## Root proteome of two popcorn (Zea mays everta) inbred lines under high and low nitrogen supply

Roots were sampled at the V6 stage from popcorn inbred lines P2 (high nitrogen use efficiency) and L80 (low nitrogen use efficiency), each grown with full or 10% nitrogen supply. Roots take up nitrate and ammonium through dedicated transporters and assimilate ammonium into glutamine via glutamine synthetase, so root proteins report how each line acquires and processes scarce nitrogen.

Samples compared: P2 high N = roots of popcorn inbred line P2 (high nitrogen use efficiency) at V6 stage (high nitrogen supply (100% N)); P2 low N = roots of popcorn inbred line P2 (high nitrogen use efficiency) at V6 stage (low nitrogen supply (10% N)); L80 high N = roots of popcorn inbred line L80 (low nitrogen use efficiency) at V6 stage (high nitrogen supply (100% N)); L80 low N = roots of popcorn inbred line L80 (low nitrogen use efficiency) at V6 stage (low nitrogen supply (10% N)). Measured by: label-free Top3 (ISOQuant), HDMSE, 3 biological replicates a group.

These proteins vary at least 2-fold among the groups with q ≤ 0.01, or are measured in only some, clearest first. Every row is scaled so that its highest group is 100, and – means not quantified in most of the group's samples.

| gene | protein | P2 high N | P2 low N | L80 high N | L80 low N |
| --- | --- | --- | --- | --- | --- |
| A0A804PAT4 | Malate dehydrogenase | 100 | 81 | 6 | – |
| GS1-5 | Glutamine synthetase root isozyme 5 | 100 | 80 | 11 | 9 |
| LOC103629444 | Zinc finger (C3HC4-type RING finger) family protein | 12 | 4 | 100 | 56 |
| ACT1 | Actin-1 | 8 | 29 | 17 | 100 |
| LOC103630607 | O-methyltransferase ZRP4 | 34 | 100 | 4 | 13 |
| LOC606442 | Nitrate transport1 | 8 | 100 | 13 | 88 |
| LOC103647315 | LEA_2 domain-containing protein | 42 | 100 | 9 | 26 |
| LOC103638381 | Formate dehydrogenase, mitochondrial | 85 | 13 | 100 | 18 |
| LOC100281592 | Glucose-6-phosphate isomerase | 57 | 6 | 100 | 72 |
| LOC100191554 | Ammonium transporter | 14 | 100 | 9 | 35 |
| lox1 | Lipoxygenase | 100 | 14 | 75 | 24 |
| lox2 | Lipoxygenase | 100 | 14 | 82 | 27 |
| LOC100280644 | Ribose-phosphate pyrophosphokinase 4 | 85 | 18 | 100 | 15 |
| LOC100273979 | Lysine histidine transporter 2 | 20 | 100 | 11 | 26 |
| LOC100279368 | Late embryogenesis abundant (LEA) hydroxyproline-rich glycoprotein family | 19 | 100 | 19 | 96 |
| LOC103639000 | 5-pentadecatrienyl resorcinol O-methyltransferase | 13 | – | 100 | 100 |
| pht9 | H(+)/Pi cotransporter | 100 | 13 | 87 | 18 |
| LOC103644157 | Aldehyde oxidase4 | 37 | 100 | 11 | 26 |
| LOC103640660 | Calcium-transporting ATPase | 13 | – | 100 | 94 |
| LOC100272868 | Putative cinnamyl alcohol dehydrogenase 6 | 50 | 100 | 12 | 55 |
| LOC100274379 | Ricin B-type lectin domain-containing protein | 100 | 21 | 86 | 16 |
| HIR3 | Hypersensitive induced reaction3 | 35 | 100 | 15 | 96 |
| LOC100284431 | Harpin-induced protein | 47 | 100 | 17 | 66 |
| LOC100382688 | SEC12-like protein 1 | 100 | 17 | 96 | 34 |
| LOC100191283 | Tyrosine aminotransferase | 66 | 42 | 100 | 17 |
| LOC100304363 | Zinc finger (C3HC4-type RING finger) family protein | 22 | 12 | 86 | 100 |
| LOC100279940 | Eukaryotic aspartyl protease family protein | 24 | 11 | 100 | 17 |
| LOC100282341 | Probable bifunctional methylthioribulose-1-phosphate dehydratase/enolase-phosphatase E1 | 60 | 15 | 100 | 41 |
| LOC107522037 | Putative alcohol dehydrogenase superfamily protein | 44 | 100 | 16 | 43 |
| LOC100193705 | alanine transaminase | 47 | 17 | 100 | 47 |
| LOC100191668 | RHOMBOID-like protein | 24 | 100 | 19 | 38 |
| LOC100274054 | FAS1 domain-containing protein | 26 | 100 | 18 | 38 |
| A0A804MJF9 | O-methyltransferase ZRP4 | 14 | 15 | 91 | 100 |
| LOC100279509 | ABC transporter G family member 6 | 34 | 100 | 17 | 90 |
| LOC103629440 | VWFA domain-containing protein | 19 | 17 | 100 | 92 |
| LOC100282094 | Laccase | 46 | 100 | 18 | 63 |
| LOC100273579 | Phenylalanine ammonia-lyase | 24 | 100 | 21 | 81 |
| TIP2-3 | Aquaporin TIP2-3 | 100 | 21 | 92 | 34 |
| PER1 | Peroxidase 1 | 100 | 61 | 82 | 17 |
| ZEAMMB73_Zm00001d031657 | Purple acid phosphatase | 100 | 44 | 98 | 25 |
| LOC100216955 | NDR1/HIN1-like 1 | 24 | 35 | 46 | 100 |
| A0A804LLZ6 | SCP domain-containing protein | 20 | 17 | 100 | 42 |
| LOC100136879 | CSC1-like protein ERD4 | 53 | 100 | 23 | 38 |
| LOC100278478 | Sucrose synthase | 72 | 100 | 25 | 45 |
| LOC100283365 | HXXXD-type acyl-transferase family protein | 65 | 22 | 100 | 61 |
| LOC100277773 | Autophagy-related protein | 36 | 100 | 22 | 39 |
| LOC100279748 | phosphoenolpyruvate carboxykinase (ATP) | 63 | 20 | 100 | 36 |
| P30792 | 2,3-bisphosphoglycerate-independent phosphoglycerate mutase | 51 | 22 | 100 | 51 |
| LOC100285319 | Harpin-induced protein | 44 | 100 | 19 | 31 |
| LOC100285056 | Peroxidase | 100 | 26 | 76 | 19 |
| LOC100274039 | Early nodulin-like protein 16 | 33 | 100 | 24 | 56 |
| A0A804PH76 | Dirigent protein | 81 | 100 | 27 | 40 |
| LOC100502020 | Fructose-bisphosphate aldolase | 100 | 48 | 59 | 27 |
| LOC103647994 | Apyrase 1 | 100 | 37 | 20 | – |
| LOC100192721 | NTP_transferase domain-containing protein | 100 | 35 | 67 | 29 |
| lox5 | Lipoxygenase | 100 | 26 | 72 | 34 |
| LOC100273206 | Early nodulin-like protein 9 | 57 | 100 | 24 | 77 |
| LOC542464 | Peroxidase | 100 | 31 | 94 | 30 |
| PEP4 | Phosphoenolpyruvate carboxylase 2 | 100 | 30 | 52 | 35 |
| lox3 | Lipoxygenase | 100 | 25 | 89 | 44 |
| LOC100384441 | Peroxidase | 100 | 60 | – | 23 |
| pht2 | H(+)/Pi cotransporter | 100 | 25 | 66 | 34 |
| LOC100274264 | Malate dehydrogenase | 100 | 78 | 71 | 28 |
| LOC100283666 | Cytochrome P450 71A26 | 40 | 100 | 22 | 63 |
| LOC541888 | Plasma membrane intrinsic protein 2 | 74 | 100 | 38 | 27 |
| aoc | allene-oxide cyclase | 50 | 33 | 100 | 83 |
| SUS1 | Sucrose synthase 2 | 76 | 34 | 100 | 40 |
| LOC100381931 | Putative polyol transporter 1 | 44 | 100 | 29 | 65 |
| PER66 | Peroxidase 66 | 95 | 100 | 29 | 66 |
| LOC100192117 | Pathogenesis-related protein 10 | 95 | 31 | 100 | 40 |
| LOC100275372 | Hydroxyproline-rich glycoprotein family protein | 78 | 48 | 100 | 31 |
| LOC100281095 | Outer mitochondrial membrane protein porin | 37 | 100 | 31 | 52 |
| A0A804N5U7 | H(+)-exporting diphosphatase | 100 | 60 | 28 | 32 |
| GLU1 | 4-hydroxy-7-methoxy-3-oxo-3,4-dihydro-2H-1,4-benzoxazin-2-yl glucoside beta-D-glucosidase 1, chloroplastic | 100 | 34 | 69 | 36 |
| LOC100192758 | ATP binding protein | 52 | 100 | 33 | 58 |
| LOC541654 | Low-temperature-induced cysteine proteinase-like | 100 | 76 | 55 | 35 |
| LOC100193830 | 40S ribosomal protein S8 | 100 | 100 | 31 | – |
| LOC100279562 | Protein kinase domain-containing protein | 36 | 100 | 37 | 64 |
| LOC732729 | protein-serine/threonine phosphatase | 73 | 100 | 33 | 54 |
| LOC100191362 | Reticulon-like protein | 53 | 100 | 37 | 87 |
| LOC100285685 | Purple acid phosphatase | 100 | 79 | 58 | 33 |
| A0A804R918 | Pept_C1 domain-containing protein | 40 | 100 | 42 | 62 |
| LOC100282637 | BR-signaling kinase 3 | 82 | 100 | 36 | 71 |
| LOC103640626 | Cationic amino acid transporter 4 vacuolar | 47 | 100 | 32 | 54 |
| LOC100282071 | Equilibrative nucleoside transporter | 45 | 100 | 31 | 48 |
| pht1 | H(+)/Pi cotransporter | 100 | 34 | 47 | 73 |
| GLN6 | Glutamine synthetase root isozyme 1 | 37 | 78 | 100 | 79 |
| A0A804UHV0 | Phenylalanine ammonia-lyase | – | 59 | 100 | 39 |
| LOC100284247 | Putative mitochondrial-processing peptidase subunit alpha-2 chloroplastic/mitochondrial | 88 | 100 | 41 | 38 |
| LOC732808 | Luminal-binding protein 5 | 53 | 40 | 100 | 56 |
| LOC100283284 | Cysteine protease 1 | 55 | 100 | 36 | 78 |
| LOC100284590 | Patellin-3-like | 66 | 100 | 36 | 51 |
| A0A804QN37 | ATP synthase subunit beta | 78 | 100 | 38 | 54 |
| LOC100383470 | Monocopper oxidase-like protein SKU5 | 61 | 100 | 38 | 55 |
| LOC100501719 | Dihydrolipoyl dehydrogenase | 61 | 100 | 38 | 47 |
| LOC100283015 | S-methyl-5-thioribose kinase | 52 | – | 100 | 43 |
| LOC100217141 | Purple acid phosphatase | 100 | 41 | 87 | 43 |
| LOC542364 | Alcohol dehydrogenase 2 | 84 | 100 | 38 | 60 |
| LOC100280321 | Cysteine synthase | 85 | 40 | 100 | 54 |
| HSP82 | Heat shock protein 82 | 42 | 96 | 50 | 100 |
| LOC100284817 | Phosphoserine aminotransferase | 100 | 52 | 79 | 42 |
| ZEAMMB73_Zm00001d022277 | TolB protein-related | 59 | 39 | 100 | 54 |
| LOC100273935 | Germin-like protein | 100 | 69 | 82 | 41 |
| LOC100191650 | Vesicle-associated membrane protein 726 | 60 | 100 | 43 | 92 |
| LOC100282267 | Actin | 100 | 37 | 60 | – |
| LOC100280177 | 30S ribosomal protein S8, chloroplastic | 52 | 47 | 100 | 42 |
| LOC542166 | 4-coumarate--CoA ligase | 46 | 100 | 54 | 87 |
| LOC100281760 | Beta-glucosidase 12 | 100 | 85 | 57 | 41 |
| PIP1-1 | Aquaporin PIP1-1 | 100 | 57 | 88 | 45 |
| LOC100284250 | NDR1/HIN1-like 1 | 47 | 100 | 42 | 91 |
| LOC103643996 | Aluminum induced protein with YGL and LRDR motifs | 86 | 44 | 100 | 49 |
| LOC100191456 | T-complex protein 1 subunit delta | 42 | 64 | 87 | 100 |
| LOC103653580 | Peptidyl-prolyl cis-trans isomerase | 90 | 46 | 100 | 69 |
| LOC103632137 | Nitrile-specifier protein 5 | 100 | 53 | 100 | 44 |
| LOC110566978 | Germin-like protein | 100 | – | 56 | 42 |

A nitrate transporter rises sharply under low nitrogen in both lines, and an ammonium transporter and a lysine histidine transporter rise most clearly in P2. The root glutamine synthetase isozyme GS1-5 is much higher in P2 than in L80 at both nitrogen levels, fitting its better nitrogen assimilation. Some genotype differences between the inbreds may partly reflect allelic sequence variants affecting peptide detection.